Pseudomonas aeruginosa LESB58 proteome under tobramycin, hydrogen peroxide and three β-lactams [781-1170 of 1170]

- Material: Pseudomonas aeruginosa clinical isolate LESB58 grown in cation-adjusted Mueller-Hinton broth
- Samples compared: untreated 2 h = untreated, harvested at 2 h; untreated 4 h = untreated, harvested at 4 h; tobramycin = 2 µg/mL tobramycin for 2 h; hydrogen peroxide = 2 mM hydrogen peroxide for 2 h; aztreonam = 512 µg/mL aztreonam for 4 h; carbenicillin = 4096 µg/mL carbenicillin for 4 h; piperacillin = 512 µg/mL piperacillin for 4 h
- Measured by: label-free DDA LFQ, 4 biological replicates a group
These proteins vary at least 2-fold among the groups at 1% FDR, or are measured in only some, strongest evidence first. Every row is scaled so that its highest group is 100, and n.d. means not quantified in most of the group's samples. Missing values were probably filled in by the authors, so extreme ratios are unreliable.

gene,protein,untreated 2 h,untreated 4 h,tobramycin,hydrogen peroxide,aztreonam,carbenicillin,piperacillin
PA4388,Uncharacterized protein,77,91,91,100,96,49,99
PA4853,Putative Fis-like DNA-binding protein,65,66,58,55,98,35,100
PA3615,AMP nucleosidase,78,62,87,100,70,36,66
PA3727,phospholipase D,18,17,16,15,27,100,46
PA0562,Probable hydrolase,39,100,32,42,51,24,45
astB,N-succinylarginine dihydrolase,75,91,86,100,89,48,99
PA2161,DUF2934 domain-containing protein,30,26,47,100,19,40,14
mcpK,Methyl-accepting chemotaxis protein McpK,54,55,52,39,89,95,100
PA2453,Lipoprotein YgdI/YgdR-like SH3-like domain-containing protein,54,70,84,81,100,27,81
PA3040,DUF883 domain-containing protein,59,55,58,63,33,100,42
PA4387,Membrane protein FxsA,45,44,74,41,60,100,64
hemF,Oxygen-dependent coproporphyrinogen-III oxidase,80,98,79,87,100,43,94
PA5519,HotDog ACOT-type domain-containing protein,64,73,86,26,100,24,77
napA,Periplasmic nitrate reductase,33,61,23,100,17,39,19
PA5027,UspA domain-containing protein,45,92,51,45,100,21,52
PA2988,Lipoprotein-releasing ABC transporter permease subunit,35,31,32,42,34,100,32
PA2900,Probable outer membrane protein,47,47,52,61,60,100,62
xcpY,Type II secretion system protein L,33,32,37,36,34,100,28
PA3255,Phosphoserine phosphatase,67,100,63,22,81,37,61
PA5139,Solute-binding protein family 3/N-terminal domain-containing protein,32,100,16,45,33,37,30
PA2986,Lipoprotein-releasing ABC transporter permease subunit,44,35,44,36,37,100,38
PA2982,Biopolymer transporter ExbD,49,41,52,34,52,100,55
PA1578,Uncharacterized protein,54,44,41,63,21,100,43
PA3225,Probable transcriptional regulator,55,52,66,100,70,39,68
ftsB,Cell division protein FtsB,18,29,33,27,26,100,30
PA0055,DUF1993 domain-containing protein,73,71,75,100,61,39,69
hslV,ATP-dependent protease subunit HslV,70,51,100,34,47,48,48
PA1833,Probable oxidoreductase,69,63,73,100,58,46,56
edd,Phosphogluconate dehydratase,67,84,66,50,95,50,100
secD,Protein translocase subunit SecD,50,48,52,50,55,100,61
betB,NAD/NADP-dependent betaine aldehyde dehydrogenase,68,64,79,100,47,63,51
PA1304,Probable oligopeptidase,76,89,66,85,92,36,100
ptsH,Phosphocarrier protein HPr,13,38,28,100,33,27,22
acpP1,Acyl carrier protein 1,98,100,74,82,71,49,51
PA1181,Diguanylate cyclase,34,27,34,31,25,100,42
pmpM,Multidrug resistance protein PmpM,32,23,45,17,65,100,83
PA2826,Glutathione peroxidase,39,48,38,63,47,100,39
PA3042,Uncharacterized protein,24,15,22,33,34,100,27
PA3413,YebG family protein,46,74,52,100,33,50,37
PA3664,ArsC family reductase,47,54,48,100,61,33,47
PA3356,GS catalytic domain-containing protein,74,46,93,100,48,66,50
adk,Adenylate kinase,83,100,75,78,79,46,74
PA5004,Probable glycosyl transferase,50,50,51,58,57,100,64
PA2820,Uncharacterized protein,55,48,65,44,57,100,69
efp,Elongation factor P,84,100,73,95,90,50,78
PA3762,NGG1p interacting factor NIF3,40,41,43,48,38,100,35
senC,SenC,52,39,54,96,48,100,45
ppiC2,Peptidyl-prolyl cis-trans isomerase C,82,100,82,88,75,47,67
ubiB,Probable protein kinase UbiB,67,56,66,57,49,100,56
PA4133,cytochrome-c oxidase,59,38,82,77,30,100,41
PA4621,Probable oxidoreductase,83,75,75,39,100,66,80
mscL,Large-conductance mechanosensitive channel,48,41,53,31,39,100,45
PA1500,Probable oxidoreductase,17,27,37,100,37,20,32
PA2530,Metalloprotease TldD/E C-terminal domain-containing protein,83,69,82,100,74,44,76
PA1769,Putative phosphoenolpyruvate synthase regulatory protein,54,54,66,100,63,40,57
nuoL,NADH-quinone oxidoreductase subunit L,30,45,34,53,47,100,53
nuoI,NADH-quinone oxidoreductase subunit I,46,45,48,63,51,100,55
hflC,Protein HflC,38,38,47,65,48,100,49
ndk,Nucleoside diphosphate kinase,84,100,75,93,100,48,93
nrdJb,ribonucleoside-diphosphate reductase,63,62,81,100,32,63,40
wspA,Probable chemotaxis transducer,52,47,52,63,50,100,52
mtgA,Biosynthetic peptidoglycan transglycosylase,62,63,62,31,94,96,100
PA4474,Metalloprotease TldD,61,57,66,100,65,42,65
PA1340,Glutamate/aspartate import permease protein GltK,50,79,67,23,77,100,78
astA,Arginine N-succinyltransferase subunit alpha,69,80,80,100,79,39,87
PA5508,Probable glutamine synthetase,65,75,72,41,94,54,100
thiG,Thiazole synthase,83,84,83,86,100,49,98
PA0117,Probable short chain dehydrogenase,60,61,70,100,42,20,56
PA1591,DUF599 family protein,61,51,57,40,63,100,60
PA3213,Mce/MlaD domain-containing protein,42,41,53,59,38,100,43
pbpA,"Peptidoglycan D,D-transpeptidase MrdA",32,47,40,47,58,100,60
pslE,PslE,54,43,55,71,64,100,53
PA2751,YihY/virulence factor BrkB family protein,27,19,42,32,23,100,20
PA1969,Peptidase inhibitor I78 family protein,43,39,43,39,60,100,44
PA0558,Methyltransferase type 11 domain-containing protein,60,52,87,100,50,36,20
PA5518,Probable potassium efflux transporter,62,53,64,48,56,100,63
hslU,ATP-dependent protease ATPase subunit HslU,58,68,100,57,84,44,92
iscU,Iron-sulfur cluster assembly scaffold protein IscU,72,97,71,98,100,43,97
argS,Arginine--tRNA ligase,80,88,80,92,100,48,94
PA0920,Phosphatidylglycerol lysyltransferase,26,26,33,28,41,100,27
PA2864,DoxX family protein,75,57,61,38,88,100,99
PA0305,Penicillin acylase family protein,34,43,44,24,43,100,61
PA3402,Multidrug resistance protein MdtA-like barrel-sandwich hybrid domain-containing protein,35,28,32,31,32,100,40
ctpM,Methyl-accepting chemotaxis protein CtpM,56,49,54,65,44,100,53
rpmE,Large ribosomal subunit protein bL31,76,81,73,51,99,45,100
sstT,Serine/threonine transporter SstT,46,44,44,67,52,100,55
tufA,Elongation factor Tu,85,85,78,100,82,50,83
PA4163,Amidase domain-containing protein,69,89,55,52,100,44,88
cysT,Sulfate transport system permease protein CysT,33,31,48,21,39,100,43
panB2,3-methyl-2-oxobutanoate hydroxymethyltransferase 2,93,90,99,83,96,49,100
rubA1,Rubredoxin-1,41,100,34,34,27,17,32
prc,Periplasmic tail-specific protease,83,100,68,81,41,52,31
greA,Transcription elongation factor GreA,82,100,75,91,86,43,86
PA5002,Uncharacterized protein,38,32,28,18,32,100,38
PA3748,HlyC/CorC family transporter,42,48,43,26,50,100,50
trpC,Indole-3-glycerol phosphate synthase,58,77,66,100,72,39,64
PA5121,Mechanosensitive ion channel family protein,49,42,57,32,35,100,38
ccpA,Cytochrome c551 peroxidase,81,100,67,94,24,95,34
PA3461,Osmoprotectant NAGGN system M42 family peptidase,43,40,55,100,30,77,36
PA2822,GAF domain-containing protein,69,100,49,19,69,78,66
PA2066,DUF218 domain-containing protein,36,25,36,100,22,22,27
opdO,Pyroglutatmate porin OpdO,36,60,34,100,32,96,50
PA5422,Putative glucose-6-phosphate 1-epimerase,42,49,44,100,42,40,34
yacG,DNA gyrase inhibitor YacG,100,87,99,85,91,40,83
PA3440,SMc04008-like domain-containing protein,82,100,83,79,79,47,77
mtnB,Methylthioribulose-1-phosphate dehydratase,79,83,79,68,99,41,100
PA4155,Luciferase-like domain-containing protein,74,76,100,76,18,88,36
PA5220,Uncharacterized protein,34,57,32,18,100,42,86
bcp,thioredoxin-dependent peroxiredoxin,84,86,81,100,80,48,74
amgR,DNA-binding dual transcriptional regulator OmpR,70,77,73,100,78,48,76
ndh,NADH dehydrogenase,47,47,54,56,50,100,52
pyrF,Orotidine 5'-phosphate decarboxylase,71,100,66,68,87,46,80
idh,Isocitrate dehydrogenase [NADP],82,93,79,88,100,50,99
rpmF,Large ribosomal subunit protein bL32,44,42,46,100,57,25,53
gnuT,Gluconate permease,55,39,63,41,32,100,38
nuoA2,NADH-quinone oxidoreductase subunit A 2,51,60,41,18,48,100,64
PA2199,Probable dehydrogenase,79,95,76,98,100,48,95
purL,Phosphoribosylformylglycinamidine synthase,79,79,80,100,90,49,88
PA4843,diguanylate cyclase,27,44,59,60,100,17,22
nuoB,NADH-quinone oxidoreductase subunit B,58,64,58,45,75,100,80
argH,Argininosuccinate lyase,84,83,87,80,100,47,96
nhaP2,K(+)/H(+) antiporter NhaP2,28,41,30,20,56,100,57
kynB,Kynurenine formamidase,75,100,60,71,73,34,70
PA3208,Putative NAD(P)H nitroreductase,79,95,72,100,76,43,76
tesB,Acyl-CoA thioesterase 2,71,85,68,40,100,54,87
PA4395,Cyclic di-GMP-binding protein PA4395,87,100,76,87,89,49,80
PA5022,Mechanosensitive channel MscK,60,38,54,39,44,100,45
psd,Phosphatidylserine decarboxylase proenzyme,52,48,56,50,55,100,59
PA1559,Thioester reductase (TE) domain-containing protein,79,53,93,100,73,72,39
PA1052,Glycerate kinase,100,62,94,75,42,63,42
fmt,Methionyl-tRNA formyltransferase,78,82,83,100,87,45,86
nadC,Nicotinate-nucleotide pyrophosphorylase [carboxylating],85,92,62,100,81,48,73
nudJ,Phosphatase NudJ,75,100,52,54,68,37,77
PA4162,Probable short-chain dehydrogenase,71,55,98,100,49,32,87
PA3850,DUF1963 domain-containing protein,56,32,50,29,34,100,29
iscS,Cysteine desulfurase IscS,73,79,67,100,89,49,90
PA0961,Probable cold-shock protein,46,43,51,49,50,100,56
astD,N-succinylglutamate 5-semialdehyde dehydrogenase,75,92,81,100,86,46,88
PA1039,UPF0225 protein PA1039,49,52,51,100,49,31,56
PA1054,Probable NADH dehydrogenase,48,67,35,26,74,100,82
PA4620,2Fe-2S ferredoxin-type domain-containing protein,72,72,74,41,100,43,93
nmoA,Nitronate monooxygenase,68,70,78,100,83,45,70
PA2169,DUF2383 domain-containing protein,53,54,52,100,28,77,38
maiA,Maleylacetoacetate isomerase,58,95,53,100,87,48,96
sltB1,Soluble lytic transglycosylase B,95,90,100,93,47,84,40
purT,Formate-dependent phosphoribosylglycinamide formyltransferase,74,88,74,100,96,46,90
recN,DNA repair protein RecN,32,31,48,100,23,51,27
groES,Co-chaperonin GroES,65,77,100,57,100,46,97
ppa,Inorganic pyrophosphatase,84,86,78,76,96,45,100
PA5130,Rhodanese domain-containing protein,53,49,57,42,63,100,63
PA1852,DUF3509 domain-containing protein,100,78,93,84,63,48,62
PA1203,Peroxiredoxin,72,100,86,70,94,42,72
PA4105,Uncharacterized protein,66,84,59,48,100,54,89
algW,AlgW protein,59,47,53,56,53,100,57
pcrR,Transcriptional regulator protein PcrR,62,93,33,27,100,34,88
PA1615,Probable lipase,41,39,39,86,47,100,53
PA0953,Probable thioredoxin,45,26,64,60,50,100,50
ambE,AMB antimetabolite synthetase AmbE,54,46,59,100,43,37,46
lolB,Outer-membrane lipoprotein LolB,46,35,54,68,54,100,40
PA4769,Pyruvate dehydrogenase complex repressor,80,80,63,34,88,67,100
glnS,Glutamine--tRNA ligase,88,91,76,93,95,49,100
PA3349,Probable chemotaxis protein,67,62,67,100,69,40,61
PA1702,Uncharacterized protein,100,49,47,21,60,46,42
murG,UDP-N-acetylglucosamine--N-acetylmuramyl-(pentapeptide) pyrophosphoryl-undecaprenol N-acetylglucosamine transferase,60,55,61,49,46,100,50
pfpI,Protease PfpI,41,43,58,100,39,63,37
PA1398,Lipoprotein,31,23,40,41,19,100,36
PA1116,S1 motif domain-containing protein,44,34,38,40,22,100,56
PA4349,Acyl-CoA dehydrogenase,38,38,43,100,63,31,54
flgL,Flagellar hook-associated protein type 3 FlgL,35,42,57,100,40,95,43
opdP,Glycine-glutamate dipeptide porin OpdP,48,82,37,49,95,69,100
PA4029,VTT domain-containing protein,37,29,35,25,36,100,38
PA3205,LTXXQ domain protein,93,100,86,83,34,30,52
UPI000188FCAE,,46,61,36,100,68,38,63
mexB,Multidrug resistance protein MexB,46,41,48,37,46,100,50
PA0902,Low specificity L-threonine aldolase,83,79,94,57,100,50,98
dcd,dCTP deaminase,79,83,79,100,88,46,80
UPI000188FFEE,,76,86,55,45,100,82,100
cysE,serine O-acetyltransferase,49,58,57,54,65,100,71
PA5269,Uncharacterized protein,74,80,83,100,87,45,78
PA1064,Lipoprotein,49,48,55,52,63,100,66
fdxA,Ferredoxin 1,70,83,70,100,78,45,59
PA3017,Universal stress protein,69,68,72,100,49,62,54
PA1465,DUF2802 domain-containing protein,70,47,62,24,33,100,37
slyD,Peptidyl-prolyl cis-trans isomerase,95,98,84,43,100,54,95
PA1746,Macro domain-containing protein,47,54,61,100,41,79,31
rmlA,Glucose-1-phosphate thymidylyltransferase,64,57,61,100,67,47,71
UPI000188FFC0,,49,33,31,51,59,100,42
liuC,3-methylglutaconyl-CoA hydratase,64,98,69,70,88,49,100
ihfB,Integration host factor subunit beta,61,75,82,23,81,53,100
ribF,Riboflavin biosynthesis protein,65,74,66,100,80,34,84
PA5075,Putative glutamine transport system permease protein GlnP,61,56,49,35,52,100,71
msrB,Peptide methionine sulfoxide reductase MsrB,65,66,74,100,61,36,49
PA2902,Solute-binding protein family 3/N-terminal domain-containing protein,95,100,69,81,54,41,48
lpxL,Lipid A biosynthesis acyltransferase,55,48,58,41,53,100,50
leuC,3-isopropylmalate dehydratase large subunit,67,89,58,31,100,45,74
PA1015,HTH-type transcriptional repressor AllR,51,91,63,55,100,29,87
PA2666,"6-carboxy-5,6,7,8-tetrahydropterin synthase",85,91,86,45,97,31,100
PA3567,Zinc-type alcohol dehydrogenase-like protein,77,94,79,100,88,46,98
PA4308,AAA+ ATPase domain-containing protein,59,73,48,28,84,70,100
pcrG,Regulator in type III secretion,79,100,38,28,86,25,51
hisA,1-(5-phosphoribosyl)-5-[(5-phosphoribosylamino)methylideneamino] imidazole-4-carboxamide isomerase,68,100,69,75,97,48,80
PA2920,Probable chemotaxis transducer,62,41,100,80,37,89,39
hisI,Phosphoribosyl-AMP cyclohydrolase,73,63,49,100,36,51,38
PA4079,Probable dehydrogenase,63,67,65,100,50,32,53
accB,Biotin carboxyl carrier protein of acetyl-CoA carboxylase,90,80,100,67,75,48,75
PA2114,Probable major facilitator superfamily (MFS) transporter,53,51,62,42,39,100,52
PA1206,DUF1857 family protein,74,100,49,43,90,37,76
pilE,Type IV pilus non-core minor pilin PilE,46,45,45,49,53,100,54
PA3566,ABM domain-containing protein,68,100,70,64,76,40,69
PA5136,Exo-alpha-sialidase,63,42,69,28,76,100,78
PA5008,Heptose kinase,37,28,51,100,47,84,50
PA4699,Uncharacterized protein,95,76,84,46,93,100,85
PA2843,Phospho-2-dehydro-3-deoxyheptonate aldolase,45,50,56,100,59,48,62
PA5221,Probable FAD-dependent monooxygenase,33,38,48,55,47,100,50
metZ,O-succinylhomoserine sulfhydrylase,83,77,87,100,90,49,89
PA4106,UPF0276 protein PA4106,77,83,65,50,100,48,95
nadK,NAD kinase,65,77,65,83,100,47,91
pvdR,Pyoverdine export membrane fusion protein PvdR,59,97,92,38,45,100,26
PA1395,Lipoprotein,26,26,27,26,35,100,25
phhB,Pterin-4-alpha-carbinolamine dehydratase,60,88,64,100,74,44,68
infA,Translation initiation factor IF-1,69,72,64,100,95,42,79
UPI000188FAC8,,53,59,65,100,68,40,74
PA1429,Probable cation-transporting P-type ATPase,41,97,69,100,80,69,58
hscB,Co-chaperone protein HscB homolog,67,70,67,100,76,40,72
PA0179,Probable two-component response regulator,30,28,33,100,31,26,32
UPI000188FCCF,,44,68,28,100,29,28,43
bdlA,Biofilm dispersion protein BdlA,63,71,61,27,72,100,83
ftsE,Cell division ATP-binding protein FtsE,52,54,55,49,52,100,66
bfmS,histidine kinase,56,57,64,45,72,100,70
tolA,Tol-Pal system protein TolA,62,45,65,55,68,100,68
metY,Homocysteine synthase,64,91,50,73,97,49,100
ppnP,Pyrimidine/purine nucleoside phosphorylase,77,100,69,83,80,46,75
UPI0000396401,,33,39,46,59,36,100,42
PA3892,Uncharacterized protein,99,44,64,29,100,56,88
cobO,Corrinoid adenosyltransferase,60,85,57,46,100,45,94
rimM,Ribosome maturation factor RimM,100,85,86,46,91,51,87
PA1825,Transmembrane protein,49,41,56,46,46,100,54
PA0128,Protein YjdM,75,100,69,72,64,40,52
PA2708,DUF748 domain-containing protein,41,65,53,72,31,100,36
PA3808,Uncharacterized protein PA3808,73,70,66,100,59,43,47
PA0757,histidine kinase,61,81,77,28,100,99,97
mltF,Membrane-bound lytic murein transglycosylase F,54,45,56,66,53,100,46
PA1618,Putative esterase PA1618,63,77,59,63,100,40,80
PA1159,Probable cold-shock protein,65,80,68,77,81,48,100
PA5148,Probable Fe(2+)-trafficking protein,64,76,62,100,67,44,50
PA3212,Probable ATP-binding component of ABC transporter,46,32,34,33,41,100,43
pth,Peptidyl-tRNA hydrolase,64,70,39,100,87,28,86
lgt,Phosphatidylglycerol--prolipoprotein diacylglyceryl transferase,55,44,54,52,55,100,48
iscA,Iron-binding protein IscA,100,78,63,88,36,33,57
tlpQ,Methyl-accepting chemotaxis protein TlpQ,55,58,58,49,58,100,58
PA3211,Probable permease of ABC transporter,74,45,78,44,50,100,42
rpsJ,Small ribosomal subunit protein uS10,68,74,71,79,98,46,100
PA4451,BolA family transcriptional regulator,65,50,79,100,38,48,33
PA1140,Cupin type-2 domain-containing protein,51,71,57,100,87,49,81
PA3470,Nudix hydrolase domain-containing protein,61,96,54,43,100,42,60
ccmE,Cytochrome c-type biogenesis protein CcmE,44,40,36,35,40,100,45
phzH,asparagine synthase (glutamine-hydrolyzing),68,53,69,100,38,61,34
PA1749,N-acetyltransferase domain-containing protein,66,88,65,100,84,45,72
PA4318,RDD domain-containing protein,48,39,32,44,33,100,34
lexA,LexA repressor,51,83,73,53,86,35,100
metN2,Methionine import ATP-binding protein MetN 2,46,54,61,53,62,100,61
PA4851,Zinc finger/thioredoxin putative domain-containing protein,52,47,62,63,61,100,59
PA0541,Cytochrome c,49,49,53,56,52,100,53
folD,Bifunctional protein FolD,80,86,77,100,90,49,88
PA0011,Probable 2-OH-lauroyltransferase,40,45,49,55,50,100,50
mupP,N-acetylmuramic acid 6-phosphate phosphatase,53,58,58,100,55,53,42
lysP,Lysine-specific permease,60,50,52,45,54,100,55
hisH1,Imidazole glycerol phosphate synthase subunit HisH 1,70,100,57,80,84,42,84
gloA1,Lactoylglutathione lyase,73,83,71,100,84,42,73
PA0394,Pyridoxal phosphate homeostasis protein,86,92,71,100,84,47,92
PA5506,HTH rpiR-type domain-containing protein,39,58,58,36,89,56,100
UPI000188FF3E,,56,45,66,100,61,98,58
PA5347,Helicase,34,60,38,100,63,55,43
kdpD,histidine kinase,56,53,54,49,62,100,60
PA3908,Immunity protein 52 domain-containing protein,45,91,55,85,92,87,100
spuH,Putrescine transport system permease protein PotI,44,44,39,51,53,100,62
PA3455,Polyphosphate:AMP phosphotransferase,58,45,67,100,59,58,62
coq7,3-demethoxyubiquinol 3-hydroxylase,49,53,52,66,58,100,62
ispE,4-diphosphocytidyl-2-C-methyl-D-erythritol kinase,68,100,55,81,64,35,50
PA1558,KANL3/Tex30 alpha/beta hydrolase-like domain-containing protein,50,58,84,100,88,36,94
prmA,Ribosomal protein L11 methyltransferase,100,94,69,44,84,53,72
pscU,Translocation protein in type III secretion,56,63,87,60,93,40,100
nfxB,HTH-type transcriptional regulator NfxB,67,66,44,70,83,31,100
yfiB,Outer-membrane lipoprotein YfiB,60,43,79,100,65,90,49
PA3084,DUF2797 domain-containing protein,65,100,62,43,94,51,85
PA3836,ABC transporter substrate-binding protein,52,91,44,100,40,42,42
PA2797,STAS domain-containing protein,86,80,84,100,68,48,65
PA3978,Sel1 repeat family protein,36,65,69,100,44,94,44
PA4026,Probable acetyltransferase,69,73,67,100,43,46,44
icp,Inhibitor of cysteine peptidase,54,48,52,68,70,100,73
rmlD,dTDP-4-dehydrorhamnose reductase,64,58,65,100,63,50,56
PA2417,Probable transcriptional regulator,100,49,60,83,30,77,31
PA3967,Globin domain-containing protein,86,100,66,65,90,50,74
lasR,Transcriptional activator protein LasR,75,83,73,49,100,64,96
flgM,Negative regulator of flagellin synthesis,77,81,82,100,67,46,80
roxS,histidine kinase,34,56,45,60,42,100,47
PA4889,Probable oxidoreductase,96,65,84,100,59,47,54
PA4399,Corrinoid adenosyltransferase,67,76,82,80,100,39,82
PA5231,Probable ATP-binding/permease fusion ABC transporter,51,47,55,66,40,100,36
PA2831,Peptidase M14 domain-containing protein,74,81,74,100,79,44,79
xcpR,Type II secretion system protein E,57,56,67,46,64,100,68
ispH,4-hydroxy-3-methylbut-2-enyl diphosphate reductase,77,93,62,45,100,42,74
PA4475,CN hydrolase domain-containing protein,51,44,62,100,58,36,43
PA2817,Dehydrogenase,85,95,100,64,80,48,88
PA2633,Uncharacterized protein,57,61,61,100,35,34,34
PA0068,Uncharacterized protein,92,100,78,83,89,49,70
PA3618,CinA C-terminal domain-containing protein,80,78,65,100,79,49,73
narL,Two-component response regulator NarL,51,77,89,71,41,100,38
clpS,ATP-dependent Clp protease adapter protein ClpS,61,63,75,100,88,42,86
gacA,Response regulator GacA,82,71,68,100,70,43,71
PA4017,Oxidoreductase,59,60,60,100,75,46,59
PA4887,Probable major facilitator superfamily (MFS) transporter,69,60,87,41,58,100,73
PA5301,Probable transcriptional regulator,100,66,94,74,85,50,79
PA0955,Lipoprotein,59,57,73,50,69,100,66
PA0915,DUF1456 family protein,92,86,100,85,78,40,75
glpK1,Glycerol kinase 1,100,44,43,52,79,34,51
ppc,Phosphoenolpyruvate carboxylase,81,82,80,85,42,100,47
PA0935,Nucleoside triphosphate pyrophosphohydrolase,92,79,100,36,79,56,78
PA5521,Probable short-chain dehydrogenase,62,49,78,100,65,51,61
ccmF,Cytochrome c-type biogenesis protein CcmF,44,43,39,41,47,100,59
codA,Cytosine deaminase,65,72,69,67,100,50,99
PA5474,Probable metalloprotease,67,55,50,49,45,100,45
PA4035,FecR protein domain-containing protein,99,96,100,73,43,79,48
PA1033,Probable glutathione S-transferase,70,66,79,100,54,60,49
truA,tRNA pseudouridine synthase A,69,71,53,100,78,39,81
lolD,Lipoprotein-releasing system ATP-binding protein LolD,55,39,45,41,41,100,39
rpsS,Small ribosomal subunit protein uS19,73,76,70,71,98,48,100
PA4058,Lipoprotein,61,59,66,36,75,100,82
PA5370,Probable major facilitator superfamily (MFS) transporter,39,58,59,46,84,100,81
cheZ,Protein phosphatase CheZ,73,71,89,100,77,48,78
UPI000351023D,,57,71,61,100,61,37,41
PA2895,Anti-sigma factor SbrR,44,54,57,44,39,100,40
rluD,Ribosomal large subunit pseudouridine synthase D,63,64,72,100,88,47,86
apaG,Protein ApaG,78,100,67,94,88,45,59
PA0653,OsmC family protein,59,71,87,100,97,41,73
cmoA,Carboxy-S-adenosyl-L-methionine synthase,88,85,63,100,87,39,72
PA2196,Probable transcriptional regulator,74,60,76,100,68,45,88
cysW,Sulfate transport system permease protein CysW,49,52,58,47,40,100,41
PA1601,Probable aldehyde dehydrogenase,43,100,65,49,96,40,69
nhaB,Na(+)/H(+) antiporter NhaB,54,45,55,42,40,100,40
ntrC,DNA-binding transcriptional regulator NtrC,53,44,54,100,67,42,57
PA2040,Probable glutamine synthetase,78,64,100,81,42,64,45
desT,DesT,90,86,91,88,100,50,86
nqrB,Na(+)-translocating NADH-quinone reductase subunit B,50,58,53,67,56,100,59
PA3110,SPOR domain-containing protein,57,46,64,72,57,100,58
xpt,Xanthine phosphoribosyltransferase,90,99,67,100,85,48,91
PA2857,Probable ATP-binding component of ABC transporter,48,55,50,70,68,100,72
PA1872,Peptidase,47,43,43,45,40,100,41
PA1331,CBS domain-containing protein,65,56,63,64,50,100,49
PA1551,Probable ferredoxin,51,43,72,52,50,100,58
PA0370,Ribosomal RNA small subunit methyltransferase D,86,52,69,45,39,100,43
motD,MotD,46,43,74,58,55,100,76
PA1965,Lipoprotein,44,63,48,50,76,100,85
gntR,HTH-type transcriptional regulator GntR,76,55,93,56,79,40,100
PA0658,Probable short-chain dehydrogenase,62,44,67,49,45,100,43
ispF,"2-C-methyl-D-erythritol 2,4-cyclodiphosphate synthase",92,86,100,91,83,46,75
PA2801,Acyl-CoA thioesterase,71,85,60,100,97,42,95
PA1842,DUF469 domain-containing protein,57,69,70,100,58,47,67
PA1819,Arginine/agmatine antiporter,55,45,41,77,40,100,45
pscC,Type 3 secretion system secretin,68,83,50,41,100,69,85
PA0926,Uncharacterized protein,84,74,61,100,89,49,62
cysI,Sulfite reductase,57,78,67,50,99,51,100
PA0547,Probable transcriptional regulator,70,47,71,43,100,56,66
rplT,Large ribosomal subunit protein bL20,68,78,59,49,75,59,100
PA3202,YCII-related domain-containing protein,62,70,56,100,54,62,42
PA3787,M23 family metallopeptidase,73,100,61,99,64,44,53
alr,"Alanine racemase, biosynthetic",71,87,72,89,100,46,80
PA1057,Na+/H+ antiporter subunit E,42,55,53,56,65,100,60
hexR,HTH-type transcriptional regulator HexR,93,90,100,47,91,66,95
cobN,Aerobic cobaltochelatase subunit CobN,88,44,100,59,86,67,72
PA3647,Skp-like protein,66,76,65,100,78,50,83
PA1160,Uncharacterized protein,83,89,82,95,85,48,100
PA2705,VWA domain-containing protein,70,79,74,50,100,88,96
pncB2,Nicotinate phosphoribosyltransferase 2,81,95,74,86,100,44,83
bfiS,histidine kinase,61,54,75,60,46,100,49
holC,DNA polymerase III subunit chi,68,93,76,59,100,46,99
PA4452,STAS domain-containing protein,70,61,70,44,68,100,67
PA5198,Murein tetrapeptide carboxypeptidase,87,70,91,63,45,100,50
PA2871,Acyl-CoA thioesterase II,83,85,83,100,76,45,93
PA3859,Carboxylesterase,89,100,81,82,52,96,44
PA3130,Acyl-CoA thioesterase,72,100,71,86,59,50,54
corA,Magnesium transport protein CorA,78,55,86,50,49,100,48
glnD,Bifunctional uridylyltransferase/uridylyl-removing enzyme,74,58,75,45,45,100,62
PA3575,Cytochrome b561 bacterial/Ni-hydrogenase domain-containing protein,71,64,97,52,50,100,59
kdpA,Potassium-transporting ATPase potassium-binding subunit,51,59,55,46,52,100,48
PA3239,VacJ family lipoprotein,64,54,87,64,49,100,57
pdxB,Erythronate-4-phosphate dehydrogenase,88,85,80,71,79,48,100
PA4992,NADP-dependent oxidoreductase domain-containing protein,91,95,100,85,90,49,73
PA2915,Metallo-beta-lactamase domain-containing protein,78,100,94,92,83,50,85
PA0664,Polymer-forming cytoskeletal protein,54,69,57,85,100,50,89